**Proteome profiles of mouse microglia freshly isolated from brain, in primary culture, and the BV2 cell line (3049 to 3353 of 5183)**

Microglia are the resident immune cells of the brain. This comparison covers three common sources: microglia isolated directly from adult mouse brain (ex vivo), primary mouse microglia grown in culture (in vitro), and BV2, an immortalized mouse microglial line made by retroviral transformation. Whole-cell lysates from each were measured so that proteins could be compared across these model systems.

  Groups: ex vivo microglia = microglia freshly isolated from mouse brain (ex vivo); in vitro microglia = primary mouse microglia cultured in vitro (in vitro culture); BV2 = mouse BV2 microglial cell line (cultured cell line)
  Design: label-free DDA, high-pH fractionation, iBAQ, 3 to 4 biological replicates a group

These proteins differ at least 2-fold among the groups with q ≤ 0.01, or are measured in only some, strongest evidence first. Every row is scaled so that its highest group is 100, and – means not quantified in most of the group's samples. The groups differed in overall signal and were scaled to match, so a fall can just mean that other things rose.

  Maoa [Q64133] | ex vivo microglia = 25, in vitro microglia = 42, BV2 = 100
  Glmp [Q9JHJ3] | ex vivo microglia = 14, in vitro microglia = 96, BV2 = 100
  Dstn [Q9R0P5] | ex vivo microglia = 77, in vitro microglia = 100, BV2 = 33
  Cetn3 [O35648] | ex vivo microglia = 69, in vitro microglia = 17, BV2 = 100
  Btaf1 [E9QAE3] | ex vivo microglia = 100, in vitro microglia = 27, BV2 = 32
  Mrpl57 [Q9CQF8] | ex vivo microglia = 10, in vitro microglia = 49, BV2 = 100
  Stn1 [Q8K2X3] | ex vivo microglia = 100, in vitro microglia = 21, BV2 = 36
  Jag1 [Q9QXX0] | ex vivo microglia = 100, in vitro microglia = 18, BV2 = –
  Cndp2 [Q9D1A2] | ex vivo microglia = 38, in vitro microglia = 100, BV2 = 33
  Slc22a4 [Q9Z306] | ex vivo microglia = –, in vitro microglia = 100, BV2 = 8
  Akr1b1 [P45376] | ex vivo microglia = 100, in vitro microglia = 71, BV2 = 33
  Atad2 [Q8CDM1] | ex vivo microglia = 45, in vitro microglia = 17, BV2 = 100
  Slc25a15 [Q9WVD5] | ex vivo microglia = 28, in vitro microglia = 13, BV2 = 100
  Rbm34 [Q8C5L7] | ex vivo microglia = 39, in vitro microglia = 16, BV2 = 100
  Usp22 [Q5DU02] | ex vivo microglia = 100, in vitro microglia = 27, BV2 = 11
  Fkbp1b [Q9Z2I2] | ex vivo microglia = 17, in vitro microglia = 99, BV2 = 100
  Eftud2 [O08810] | ex vivo microglia = 100, in vitro microglia = 32, BV2 = 38
  Stmn1 [P54227] | ex vivo microglia = 31, in vitro microglia = 23, BV2 = 100
  Arpc4 [P59999] | ex vivo microglia = 32, in vitro microglia = 100, BV2 = 27
  Nup37 [Q9CWU9] | ex vivo microglia = 100, in vitro microglia = 27, BV2 = 63
  Nrp2 [O35375] | ex vivo microglia = –, in vitro microglia = 100, BV2 = 20
  Haus3 [Q8QZX2] | ex vivo microglia = 8, in vitro microglia = 41, BV2 = 100
  Bri3bp [Q8BXV2] | ex vivo microglia = 85, in vitro microglia = 8, BV2 = 100
  Ddx11 [Q6AXC6] | ex vivo microglia = 12, in vitro microglia = –, BV2 = 100
  Eif3i [Q9QZD9] | ex vivo microglia = 29, in vitro microglia = 58, BV2 = 100
  Lamtor5 [Q9D1L9] | ex vivo microglia = 100, in vitro microglia = –, BV2 = 12
  Ap5m1 [Q8BJ63] | ex vivo microglia = 13, in vitro microglia = 100, BV2 = 42
  Slc25a18 [Q9DB41] | ex vivo microglia = 100, in vitro microglia = 28, BV2 = 24
  Gstp1/Gstp2 [P19157] | ex vivo microglia = 92, in vitro microglia = 32, BV2 = 100
  Ptgr1 [Q91YR9] | ex vivo microglia = 22, in vitro microglia = 52, BV2 = 100
  Dnajc5 [P60904] | ex vivo microglia = 24, in vitro microglia = 100, BV2 = 69
  Snu13 [Q9D0T1] | ex vivo microglia = 100, in vitro microglia = 23, BV2 = 41
  Aatf [Q9JKX4] | ex vivo microglia = 40, in vitro microglia = 13, BV2 = 100
  UPF0598 protein C8orf82 homolog (Q8VE95) | ex vivo microglia = 100, in vitro microglia = 23, BV2 = 19
  Rab8b [P61028] | ex vivo microglia = 38, in vitro microglia = 100, BV2 = 24
  Mrpl49 [Q9CQ40] | ex vivo microglia = 15, in vitro microglia = 17, BV2 = 100
  Rbms2 [Q8VC70] | ex vivo microglia = 10, in vitro microglia = 100, BV2 = 18
  Mapkapk3 [Q3UMW7] | ex vivo microglia = 22, in vitro microglia = 100, BV2 = 84
  Cct6a [P80317] | ex vivo microglia = 31, in vitro microglia = 63, BV2 = 100
  Btbd1 [P58544] | ex vivo microglia = 12, in vitro microglia = –, BV2 = 100
  Hspa9 [P38647] | ex vivo microglia = 29, in vitro microglia = 54, BV2 = 100
  Tyk2 [Q9R117] | ex vivo microglia = 12, in vitro microglia = 100, BV2 = 14
  Med14 [A2ABV5] | ex vivo microglia = 100, in vitro microglia = 19, BV2 = 38
  Gnaq [P21279] | ex vivo microglia = 30, in vitro microglia = 100, BV2 = 25
  Slfn9 [B1ARD6] | ex vivo microglia = 12, in vitro microglia = 13, BV2 = 100
  Nt5dc2 [A0A2I3BR81] | ex vivo microglia = 9, in vitro microglia = 85, BV2 = 100
  Derpc [P0CG14] | ex vivo microglia = 100, in vitro microglia = 34, BV2 = 20
  Iqsec2 [Q5DU25] | ex vivo microglia = 25, in vitro microglia = 100, BV2 = 15
  Med16 [Q6PGF3] | ex vivo microglia = 100, in vitro microglia = 19, BV2 = 19
  Arhgap4 [B1AUX5] | ex vivo microglia = 100, in vitro microglia = 32, BV2 = –
  Cast [P51125] | ex vivo microglia = 26, in vitro microglia = 100, BV2 = 43
  Cep192 [E9Q4Y4] | ex vivo microglia = 100, in vitro microglia = 8, BV2 = 59
  Rfc2 [Q9WUK4] | ex vivo microglia = 56, in vitro microglia = 8, BV2 = 100
  Dpp3 [Q99KK7] | ex vivo microglia = 31, in vitro microglia = 78, BV2 = 100
  Prpf6 [Q91YR7] | ex vivo microglia = 100, in vitro microglia = 29, BV2 = 34
  Glrx [Q9QUH0] | ex vivo microglia = 33, in vitro microglia = 100, BV2 = 35
  Sema4d [O09126] | ex vivo microglia = 15, in vitro microglia = 100, BV2 = 41
  Vav2 [Q60992] | ex vivo microglia = 100, in vitro microglia = 57, BV2 = 18
  Katnbl1 [Q9CWJ3] | ex vivo microglia = –, in vitro microglia = 13, BV2 = 100
  Prpf40a [Q9R1C7] | ex vivo microglia = 100, in vitro microglia = 27, BV2 = 27
  Clybl [Q8R4N0] | ex vivo microglia = 18, in vitro microglia = 41, BV2 = 100
  Ncf2 [O70145] | ex vivo microglia = 44, in vitro microglia = 100, BV2 = 31
  Ddx49 [Q4FZF3] | ex vivo microglia = 81, in vitro microglia = 15, BV2 = 100
  Slc9a1 [Q61165] | ex vivo microglia = 31, in vitro microglia = 100, BV2 = 21
  Bhmt [O35490] | ex vivo microglia = 8, in vitro microglia = 100, BV2 = –
  Rbm28 [Q8CGC6] | ex vivo microglia = 100, in vitro microglia = 19, BV2 = 65
  Adarb1 [Q91ZS8] | ex vivo microglia = 100, in vitro microglia = 12, BV2 = 71
  Ctnnbl1 [Q9CWL8] | ex vivo microglia = 100, in vitro microglia = 26, BV2 = 30
  Nck2 [O55033] | ex vivo microglia = 9, in vitro microglia = –, BV2 = 100
  Rnmt [Q9D0L8] | ex vivo microglia = 100, in vitro microglia = 31, BV2 = 49
  Tomm6 [Q9CQN3] | ex vivo microglia = 13, in vitro microglia = –, BV2 = 100
  Ankfy1 [Q810B6] | ex vivo microglia = 29, in vitro microglia = 100, BV2 = 47
  Ostf1 [Q62422] | ex vivo microglia = 38, in vitro microglia = 100, BV2 = 27
  Dusp12 [Q9D0T2] | ex vivo microglia = 19, in vitro microglia = 14, BV2 = 100
  Nup210 [Q9QY81] | ex vivo microglia = 100, in vitro microglia = 26, BV2 = 41
  Npm3 [Q9CPP0] | ex vivo microglia = 47, in vitro microglia = 14, BV2 = 100
  Wdr44 [Q6NVE8] | ex vivo microglia = 52, in vitro microglia = 100, BV2 = 20
  Stard3nl [Q9DCI3] | ex vivo microglia = 100, in vitro microglia = 60, BV2 = 17
  Epb41l5 [Q8BGS1] | ex vivo microglia = 13, in vitro microglia = –, BV2 = 100
  Ice1 [E9Q286] | ex vivo microglia = 100, in vitro microglia = –, BV2 = 12
  Fcgr1 [P26151] | ex vivo microglia = 17, in vitro microglia = 100, BV2 = 15
  Tor3a [Q9ER38] | ex vivo microglia = 54, in vitro microglia = 100, BV2 = 26
  Kdm3a [Q6PCM1] | ex vivo microglia = 100, in vitro microglia = 10, BV2 = 30
  Mrpl50 [Q8VDT9] | ex vivo microglia = 19, in vitro microglia = –, BV2 = 100
  Adgrg1 [Q8K209] | ex vivo microglia = 100, in vitro microglia = 18, BV2 = –
  Cebpg [P53568] | ex vivo microglia = 100, in vitro microglia = 27, BV2 = 18
  Fgd3 [O88842] | ex vivo microglia = 99, in vitro microglia = 100, BV2 = 23
  Tsen34 [Q8BMZ5] | ex vivo microglia = 100, in vitro microglia = 16, BV2 = 41
  Mrpl27 [Q99N92] | ex vivo microglia = 9, in vitro microglia = 21, BV2 = 100
  Rilpl2 [Q99LE1] | ex vivo microglia = –, in vitro microglia = 17, BV2 = 100
  Abl2 [Q4JIM5] | ex vivo microglia = 18, in vitro microglia = 55, BV2 = 100
  Inpp5a [Q7TNC9] | ex vivo microglia = 18, in vitro microglia = 88, BV2 = 100
  Cops8 [Q8VBV7] | ex vivo microglia = 82, in vitro microglia = 26, BV2 = 100
  Ttc5 [Q99LG4] | ex vivo microglia = 51, in vitro microglia = 20, BV2 = 100
  Agfg1 [Q8K2K6] | ex vivo microglia = 30, in vitro microglia = 91, BV2 = 100
  Srfbp1 [Q9CZ91] | ex vivo microglia = 44, in vitro microglia = 16, BV2 = 100
  Xab2 [Q9DCD2] | ex vivo microglia = 100, in vitro microglia = 23, BV2 = 32
  Dck [P43346] | ex vivo microglia = 100, in vitro microglia = 89, BV2 = 19
  Gsto1 [O09131] | ex vivo microglia = 17, in vitro microglia = 67, BV2 = 100
  Mta3 [Q924K8] | ex vivo microglia = 100, in vitro microglia = 20, BV2 = 59
  Nop56 [Q9D6Z1] | ex vivo microglia = 100, in vitro microglia = 28, BV2 = 45
  Cox15 [Q8BJ03] | ex vivo microglia = 10, in vitro microglia = 18, BV2 = 100
  Dimt1 [Q9D0D4] | ex vivo microglia = 95, in vitro microglia = 20, BV2 = 100
  Rae1 [Q8C570] | ex vivo microglia = 100, in vitro microglia = 28, BV2 = 75
  Vasp [P70460] | ex vivo microglia = 60, in vitro microglia = 100, BV2 = 31
  Cct2 [P80314] | ex vivo microglia = 33, in vitro microglia = 60, BV2 = 100
  Washc2 [Q6PGL7] | ex vivo microglia = 28, in vitro microglia = 100, BV2 = 74
  Med20 [Q9R0X0] | ex vivo microglia = 100, in vitro microglia = 15, BV2 = 48
  Ddx1 [Q91VR5] | ex vivo microglia = 100, in vitro microglia = 35, BV2 = 40
  Tmem59 [Q9QY73] | ex vivo microglia = 100, in vitro microglia = –, BV2 = 15
  Nemf [Q8CCP0] | ex vivo microglia = 26, in vitro microglia = 45, BV2 = 100
  B4galt4 [Q9JJ04] | ex vivo microglia = 100, in vitro microglia = 18, BV2 = –
  Map1s [Q8C052] | ex vivo microglia = 100, in vitro microglia = 59, BV2 = 30
  Lmf2 [Q8C3X8] | ex vivo microglia = 60, in vitro microglia = 100, BV2 = 22
  Nop16 [Q9CPT5] | ex vivo microglia = 91, in vitro microglia = 25, BV2 = 100
  Stk38l [Q7TSE6] | ex vivo microglia = 25, in vitro microglia = 100, BV2 = 13
  Mthfd1 [Q922D8] | ex vivo microglia = 33, in vitro microglia = 33, BV2 = 100
  Ankrd40 [Q5SUE8] | ex vivo microglia = 100, in vitro microglia = 33, BV2 = 15
  Slx4 [Q6P1D7] | ex vivo microglia = 100, in vitro microglia = –, BV2 = 11
  Pi4kb [Q8BKC8] | ex vivo microglia = 25, in vitro microglia = 39, BV2 = 100
  Znf710 [Q3U288] | ex vivo microglia = 14, in vitro microglia = –, BV2 = 100
  Abhd17b [Q7M759] | ex vivo microglia = 13, in vitro microglia = 100, BV2 = 60
  Gnpda2 [Q9CRC9] | ex vivo microglia = 100, in vitro microglia = 83, BV2 = 27
  Eif2s2 [Q99L45] | ex vivo microglia = 33, in vitro microglia = 46, BV2 = 100
  Slc16a1 [P53986] | ex vivo microglia = 11, in vitro microglia = 10, BV2 = 100
  Mrpl48 [Q8JZS9] | ex vivo microglia = 18, in vitro microglia = 60, BV2 = 100
  Supt20h [Q7TT00] | ex vivo microglia = 100, in vitro microglia = 19, BV2 = 17
  Ldha [P06151] | ex vivo microglia = 32, in vitro microglia = 100, BV2 = 72
  Tsen2 [Q6P7W5] | ex vivo microglia = 100, in vitro microglia = 16, BV2 = 76
  Orc5 [Q9WUV0] | ex vivo microglia = 10, in vitro microglia = –, BV2 = 100
  Aptx [Q7TQC5] | ex vivo microglia = 100, in vitro microglia = 21, BV2 = 43
  Ripk2 [P58801] | ex vivo microglia = 41, in vitro microglia = 100, BV2 = 21
  Cept1 [Q8BGS7] | ex vivo microglia = 56, in vitro microglia = 100, BV2 = 20
  Pex16 [Q91XC9] | ex vivo microglia = 40, in vitro microglia = 20, BV2 = 100
  Dnajc13 [G3X922] | ex vivo microglia = 32, in vitro microglia = 100, BV2 = 71
  Ube4b [Q9ES00] | ex vivo microglia = 25, in vitro microglia = 36, BV2 = 100
  Naprt [Q8CC86] | ex vivo microglia = 100, in vitro microglia = 87, BV2 = 19
  Rnf220 [Q6PDX6] | ex vivo microglia = 100, in vitro microglia = –, BV2 = 16
  Phrf1 [A6H619] | ex vivo microglia = 100, in vitro microglia = 23, BV2 = 19
  Adam10 [O35598] | ex vivo microglia = 27, in vitro microglia = 100, BV2 = 33
  Parl [Q5XJY4] | ex vivo microglia = 11, in vitro microglia = 11, BV2 = 100
  Rpp30 [O88796] | ex vivo microglia = 56, in vitro microglia = 22, BV2 = 100
  Snx17 [Q8BVL3] | ex vivo microglia = 89, in vitro microglia = 100, BV2 = 26
  Gstm5 [P48774] | ex vivo microglia = 100, in vitro microglia = 47, BV2 = 25
  Arhgef7 [Q9ES28] | ex vivo microglia = 25, in vitro microglia = 100, BV2 = 52
  Brwd1 [Q921C3] | ex vivo microglia = 100, in vitro microglia = –, BV2 = 8
  Cpsf4 [Q8BQZ5] | ex vivo microglia = 100, in vitro microglia = 18, BV2 = 39
  Nup160 [Q9Z0W3] | ex vivo microglia = 100, in vitro microglia = 25, BV2 = 58
  Dnaja3 [Q99M87] | ex vivo microglia = 22, in vitro microglia = 45, BV2 = 100
  Nfkb1 [P25799] | ex vivo microglia = 41, in vitro microglia = 100, BV2 = 29
  Mipep [A6H611] | ex vivo microglia = 13, in vitro microglia = 12, BV2 = 100
  Ddx39a [Q8VDW0] | ex vivo microglia = 28, in vitro microglia = 30, BV2 = 100
  Osbp [Q3B7Z2] | ex vivo microglia = 30, in vitro microglia = 100, BV2 = 77
  Sbds [P70122] | ex vivo microglia = 100, in vitro microglia = 48, BV2 = 33
  Nat10 [Q8K224] | ex vivo microglia = 51, in vitro microglia = 25, BV2 = 100
  Got2 [P05202] | ex vivo microglia = 31, in vitro microglia = 60, BV2 = 100
  Wrap73 [Q9JM98] | ex vivo microglia = 100, in vitro microglia = –, BV2 = 9
  Abhd6 [Q8R2Y0] | ex vivo microglia = 78, in vitro microglia = 100, BV2 = 26
  Fnbp1 [Q80TY0] | ex vivo microglia = 47, in vitro microglia = 100, BV2 = 31
  Hvcn1 [Q3U2S8] | ex vivo microglia = 19, in vitro microglia = 100, BV2 = 11
  Serpinb1a [Q9D154] | ex vivo microglia = 63, in vitro microglia = 13, BV2 = 100
  Manea [Q6NXH2] | ex vivo microglia = 100, in vitro microglia = 93, BV2 = 15
  Ap3b1 [Q9Z1T1] | ex vivo microglia = 32, in vitro microglia = 100, BV2 = 47
  Dock9 [Q8BIK4] | ex vivo microglia = 100, in vitro microglia = 14, BV2 = 74
  Parvg [Q9ERD8] | ex vivo microglia = 100, in vitro microglia = 47, BV2 = 25
  Get3 [O54984] | ex vivo microglia = 31, in vitro microglia = 71, BV2 = 100
  Wdr45b [Q9CR39] | ex vivo microglia = 100, in vitro microglia = 95, BV2 = 26
  Itgb1 [P09055] | ex vivo microglia = 31, in vitro microglia = 100, BV2 = 31
  Sap18 [O55128] | ex vivo microglia = 100, in vitro microglia = 20, BV2 = 31
  Kidins220 [A0A1Y7VME9] | ex vivo microglia = 9, in vitro microglia = 100, BV2 = 67
  Vwa8 [Q8CC88] | ex vivo microglia = 12, in vitro microglia = 100, BV2 = 42
  Sp140 [Q6NSQ5] | ex vivo microglia = 100, in vitro microglia = 15, BV2 = 47
  Pes1 [Q9EQ61] | ex vivo microglia = 100, in vitro microglia = 23, BV2 = 98
  Rexo1 [Q7TT28] | ex vivo microglia = 100, in vitro microglia = –, BV2 = 15
  Wasl [Q91YD9] | ex vivo microglia = 12, in vitro microglia = 100, BV2 = 63
  Ncf4 [P97369] | ex vivo microglia = 32, in vitro microglia = 100, BV2 = 32
  Washc5 [Q8C2E7] | ex vivo microglia = 30, in vitro microglia = 100, BV2 = 52
  Mgat5 [Q8R4G6] | ex vivo microglia = 29, in vitro microglia = 16, BV2 = 100
  Galnt12 [Q8BGT9] | ex vivo microglia = 100, in vitro microglia = 33, BV2 = 22
  Pspc1 [Q8R326] | ex vivo microglia = 100, in vitro microglia = 26, BV2 = 23
  Cnnm4 [Q69ZF7] | ex vivo microglia = 13, in vitro microglia = 100, BV2 = 59
  Ak6 [Q8VCP8] | ex vivo microglia = 13, in vitro microglia = –, BV2 = 100
  Mtm1 [Q9Z2C5] | ex vivo microglia = 17, in vitro microglia = 67, BV2 = 100
  Ubap1 [Q8BH48] | ex vivo microglia = 21, in vitro microglia = 100, BV2 = 56
  Abcd4 [O89016] | ex vivo microglia = 9, in vitro microglia = 16, BV2 = 100
  Actr5 [Q80US4] | ex vivo microglia = 100, in vitro microglia = 17, BV2 = 33
  Csnk1g1 [Q8BTH8] | ex vivo microglia = 15, in vitro microglia = 100, BV2 = 35
  Ttc7a [Q8BGB2] | ex vivo microglia = 21, in vitro microglia = 100, BV2 = 42
  Hycc1 [Q6P9N1] | ex vivo microglia = 18, in vitro microglia = 79, BV2 = 100
  Isoc1 [Q91V64] | ex vivo microglia = 73, in vitro microglia = 100, BV2 = 29
  Svbp [Q99LQ4] | ex vivo microglia = 100, in vitro microglia = 74, BV2 = 14
  Idh3b [Q91VA7] | ex vivo microglia = 28, in vitro microglia = 34, BV2 = 100
  Mrps27 [Q8BK72] | ex vivo microglia = 10, in vitro microglia = 34, BV2 = 100
  Flcn [Q8QZS3] | ex vivo microglia = 21, in vitro microglia = 49, BV2 = 100
  Srsf2 [Q62093] | ex vivo microglia = 100, in vitro microglia = 34, BV2 = 26
  Eif3g [Q9Z1D1] | ex vivo microglia = 30, in vitro microglia = 69, BV2 = 100
  Pex3 [Q9QXY9] | ex vivo microglia = 49, in vitro microglia = 11, BV2 = 100
  Apbb1ip [Q8R5A3] | ex vivo microglia = 100, in vitro microglia = 86, BV2 = 26
  Sptlc2 [P97363] | ex vivo microglia = 30, in vitro microglia = 73, BV2 = 100
  Nhlrc3 [Q8CCH2] | ex vivo microglia = 23, in vitro microglia = 100, BV2 = 59
  Vps41 [Q5KU39] | ex vivo microglia = 28, in vitro microglia = 100, BV2 = 66
  Fip1l1 [Q9D824] | ex vivo microglia = 100, in vitro microglia = 29, BV2 = 53
  Ap1ar [E9PYF7] | ex vivo microglia = 10, in vitro microglia = 18, BV2 = 100
  Sec62 [Q8BU14] | ex vivo microglia = 100, in vitro microglia = 78, BV2 = 21
  Dnm2 [P39054] | ex vivo microglia = 63, in vitro microglia = 100, BV2 = 32
  Nifk [Q91VE6] | ex vivo microglia = 37, in vitro microglia = 19, BV2 = 100
  Rpl7 [P14148] | ex vivo microglia = 32, in vitro microglia = 49, BV2 = 100
  Spcs1 [Q9D958] | ex vivo microglia = 100, in vitro microglia = 84, BV2 = 11
  Stx7 [O70439] | ex vivo microglia = 58, in vitro microglia = 100, BV2 = 26
  Atxn7l3 [A2AWT3] | ex vivo microglia = 100, in vitro microglia = –, BV2 = 14
  Dmac2l [Q9CRA7] | ex vivo microglia = 100, in vitro microglia = 12, BV2 = 51
  Pex2 [P55098] | ex vivo microglia = 13, in vitro microglia = –, BV2 = 100
  Arsa [P50428] | ex vivo microglia = 26, in vitro microglia = 100, BV2 = 13
  Gemin6 [Q9CX53] | ex vivo microglia = 11, in vitro microglia = –, BV2 = 100
  Tram1 [Q91V04] | ex vivo microglia = 61, in vitro microglia = 100, BV2 = 22
  Gstm4 [Q8R5I6] | ex vivo microglia = 11, in vitro microglia = 13, BV2 = 100
  Lipe [P54310] | ex vivo microglia = 97, in vitro microglia = 100, BV2 = 24
  Rrp9 [Q91WM3] | ex vivo microglia = 100, in vitro microglia = 25, BV2 = 92
  Vamp2 [P63044] | ex vivo microglia = 100, in vitro microglia = 45, BV2 = 10
  Bltp3a [B2KF50] | ex vivo microglia = 40, in vitro microglia = 100, BV2 = 23
  Snapc1 [Q8K0S9] | ex vivo microglia = 100, in vitro microglia = –, BV2 = 16
  Ankrd13a [Q80UP5] | ex vivo microglia = 91, in vitro microglia = 100, BV2 = 24
  Crtc1 [Q68ED7] | ex vivo microglia = 100, in vitro microglia = 14, BV2 = 19
  Psen1 [P49769] | ex vivo microglia = 26, in vitro microglia = 100, BV2 = 99
  Sla [Q60898] | ex vivo microglia = 70, in vitro microglia = 100, BV2 = 10
  Comp [Q9R0G6] | ex vivo microglia = –, in vitro microglia = 100, BV2 = 11
  F8a1 [Q00558] | ex vivo microglia = 15, in vitro microglia = 100, BV2 = 98
  Dtx3l [Q3UIR3] | ex vivo microglia = 39, in vitro microglia = 100, BV2 = 26
  Uba2 [Q9Z1F9] | ex vivo microglia = 100, in vitro microglia = 30, BV2 = 38
  Tbca [P48428] | ex vivo microglia = 26, in vitro microglia = 49, BV2 = 100
  Eps15 [P42567] | ex vivo microglia = 27, in vitro microglia = 100, BV2 = 60
  Golt1b [Q9CR60] | ex vivo microglia = 25, in vitro microglia = 100, BV2 = 64
  Pfn1 [P62962] | ex vivo microglia = 96, in vitro microglia = 100, BV2 = 34
  Ogfod1 [Q3U0K8] | ex vivo microglia = 47, in vitro microglia = 22, BV2 = 100
  Gtf2h3 [Q8VD76] | ex vivo microglia = 46, in vitro microglia = 17, BV2 = 100
  Dnajc2 [P54103] | ex vivo microglia = 34, in vitro microglia = 27, BV2 = 100
  Marf1 [Q8BJ34] | ex vivo microglia = 15, in vitro microglia = 100, BV2 = 33
  Cerk [Q8K4Q7] | ex vivo microglia = 14, in vitro microglia = 100, BV2 = 22
  Clns1a [Q61189] | ex vivo microglia = 20, in vitro microglia = 23, BV2 = 100
  Serac1 [Q3U213] | ex vivo microglia = 9, in vitro microglia = –, BV2 = 100
  Afg3l2 [Q8JZQ2] | ex vivo microglia = 26, in vitro microglia = 36, BV2 = 100
  Myadm [O35682] | ex vivo microglia = 21, in vitro microglia = 100, BV2 = 37
  Dync1h1 [Q9JHU4] | ex vivo microglia = 35, in vitro microglia = 100, BV2 = 62
  Acot9/Acot10 [Q9R0X4] | ex vivo microglia = 30, in vitro microglia = 95, BV2 = 100
  Magoh/Magohb [P61327] | ex vivo microglia = 100, in vitro microglia = 30, BV2 = 47
  Nedd1 [P33215] | ex vivo microglia = 64, in vitro microglia = 22, BV2 = 100
  Ebna1bp2 [Q9D903] | ex vivo microglia = 81, in vitro microglia = 25, BV2 = 100
  Hps3 [Q91VB4] | ex vivo microglia = 19, in vitro microglia = 100, BV2 = 22
  Mrpl12 [Q9DB15] | ex vivo microglia = 13, in vitro microglia = 27, BV2 = 100
  Gne [Q91WG8] | ex vivo microglia = 24, in vitro microglia = 47, BV2 = 100
  Prpf3 [Q922U1] | ex vivo microglia = 100, in vitro microglia = 30, BV2 = 57
  Cd274 [Q9EP73] | ex vivo microglia = –, in vitro microglia = 100, BV2 = 21
  Ndufb1 [P0DN34] | ex vivo microglia = 53, in vitro microglia = 15, BV2 = 100
  Eif2a [Q8BJW6] | ex vivo microglia = 32, in vitro microglia = 61, BV2 = 100
  Arfgap3 [Q9D8S3] | ex vivo microglia = 21, in vitro microglia = 100, BV2 = 47
  Rbm42 [Q91V81] | ex vivo microglia = 100, in vitro microglia = 34, BV2 = 25
  Snx5 [Q9D8U8] | ex vivo microglia = 36, in vitro microglia = 100, BV2 = 50
  Blzf1 [Q8R2X8] | ex vivo microglia = 100, in vitro microglia = 16, BV2 = 52
  Pcid2 [Q8BFV2] | ex vivo microglia = 100, in vitro microglia = 27, BV2 = 40
  Ssh3 [Q8K330] | ex vivo microglia = 21, in vitro microglia = 100, BV2 = 94
  Ppwd1 [Q8CEC6] | ex vivo microglia = 100, in vitro microglia = 26, BV2 = 84
  Med30 [Q9CQI9] | ex vivo microglia = 100, in vitro microglia = –, BV2 = 22
  Parp14 [Q2EMV9] | ex vivo microglia = 100, in vitro microglia = 96, BV2 = 28
  Csrp2 [P97314] | ex vivo microglia = 24, in vitro microglia = 100, BV2 = –
  Rcc1l [Q9CYF5] | ex vivo microglia = 20, in vitro microglia = 16, BV2 = 100
  Saysd1 [Q8K190] | ex vivo microglia = 100, in vitro microglia = 19, BV2 = –
  Ufm1 [P61961] | ex vivo microglia = 24, in vitro microglia = 73, BV2 = 100
  Eno2 [P17183] | ex vivo microglia = 58, in vitro microglia = 100, BV2 = 13
  Tbk1 [Q9WUN2] | ex vivo microglia = 25, in vitro microglia = 100, BV2 = 68
  Anxa11 [P97384] | ex vivo microglia = 80, in vitro microglia = 100, BV2 = 32
  Eif4g3 [Q80XI3] | ex vivo microglia = 100, in vitro microglia = 62, BV2 = 24
  Pus10 [Q9D3U0] | ex vivo microglia = 82, in vitro microglia = 25, BV2 = 100
  Dhrs11 [Q3U0B3] | ex vivo microglia = 100, in vitro microglia = 10, BV2 = 24
  Foxp4 [Q9DBY0] | ex vivo microglia = –, in vitro microglia = 100, BV2 = 11
  Tada1 [Q99LM9] | ex vivo microglia = 100, in vitro microglia = 12, BV2 = 29
  Msra [Q9D6Y7] | ex vivo microglia = 40, in vitro microglia = 100, BV2 = 24
  Abcb6 [Q9DC29] | ex vivo microglia = 26, in vitro microglia = 19, BV2 = 100
  Cyb5r4 [Q3TDX8] | ex vivo microglia = 19, in vitro microglia = 100, BV2 = 59
  Surf1 [P09925] | ex vivo microglia = 20, in vitro microglia = 22, BV2 = 100
  Hdgf [P51859] | ex vivo microglia = 100, in vitro microglia = 35, BV2 = 54
  Taf8 [Q9EQH4] | ex vivo microglia = 100, in vitro microglia = –, BV2 = 19
  Acot2 [Q9QYR9] | ex vivo microglia = 84, in vitro microglia = 100, BV2 = 26
  Mettl21A [Q9CQL0] | ex vivo microglia = 18, in vitro microglia = –, BV2 = 100
  Cystm1 [Q8K353] | ex vivo microglia = 21, in vitro microglia = –, BV2 = 100
  Vwa5a [Q99KC8] | ex vivo microglia = 100, in vitro microglia = 72, BV2 = 34
  Tmem167a [Q9CR64] | ex vivo microglia = 24, in vitro microglia = 100, BV2 = 14
  Snap47 [Q8R570] | ex vivo microglia = 23, in vitro microglia = 72, BV2 = 100
  Spg21 [Q9CQC8] | ex vivo microglia = 23, in vitro microglia = 97, BV2 = 100
  Fndc3b [Q6NWW9] | ex vivo microglia = 78, in vitro microglia = 100, BV2 = 26
  Syngr1 [O55100] | ex vivo microglia = 31, in vitro microglia = 100, BV2 = 29
  Cln3 [Q61124] | ex vivo microglia = 22, in vitro microglia = 100, BV2 = 36
  Abce1 [P61222] | ex vivo microglia = 33, in vitro microglia = 52, BV2 = 100
  Slc29a2 [Q61672] | ex vivo microglia = 17, in vitro microglia = –, BV2 = 100
  Tex2 [Q6ZPJ0] | ex vivo microglia = 100, in vitro microglia = 13, BV2 = 28
  Copb1 [Q9JIF7] | ex vivo microglia = 33, in vitro microglia = 100, BV2 = 70
  Atg4b [Q8BGE6] | ex vivo microglia = 24, in vitro microglia = 100, BV2 = 64
  Camkk2 [Q8C078] | ex vivo microglia = 19, in vitro microglia = 100, BV2 = 41
  Pex19 [Q8VCI5] | ex vivo microglia = 20, in vitro microglia = –, BV2 = 100
  Capn3 [Q64691] | ex vivo microglia = 100, in vitro microglia = 19, BV2 = 14
  Phactr4 [Q501J7] | ex vivo microglia = 16, in vitro microglia = 100, BV2 = 33
  Syap1 [Q9D5V6] | ex vivo microglia = 30, in vitro microglia = 100, BV2 = 46
  Lancl2 [Q9JJK2] | ex vivo microglia = 23, in vitro microglia = 51, BV2 = 100
  Gtf2a1 [Q99PM3] | ex vivo microglia = 100, in vitro microglia = 34, BV2 = 11
  Senp2 [Q91ZX6] | ex vivo microglia = 100, in vitro microglia = 23, BV2 = 12
  Airim [Q499E6] | ex vivo microglia = 16, in vitro microglia = –, BV2 = 100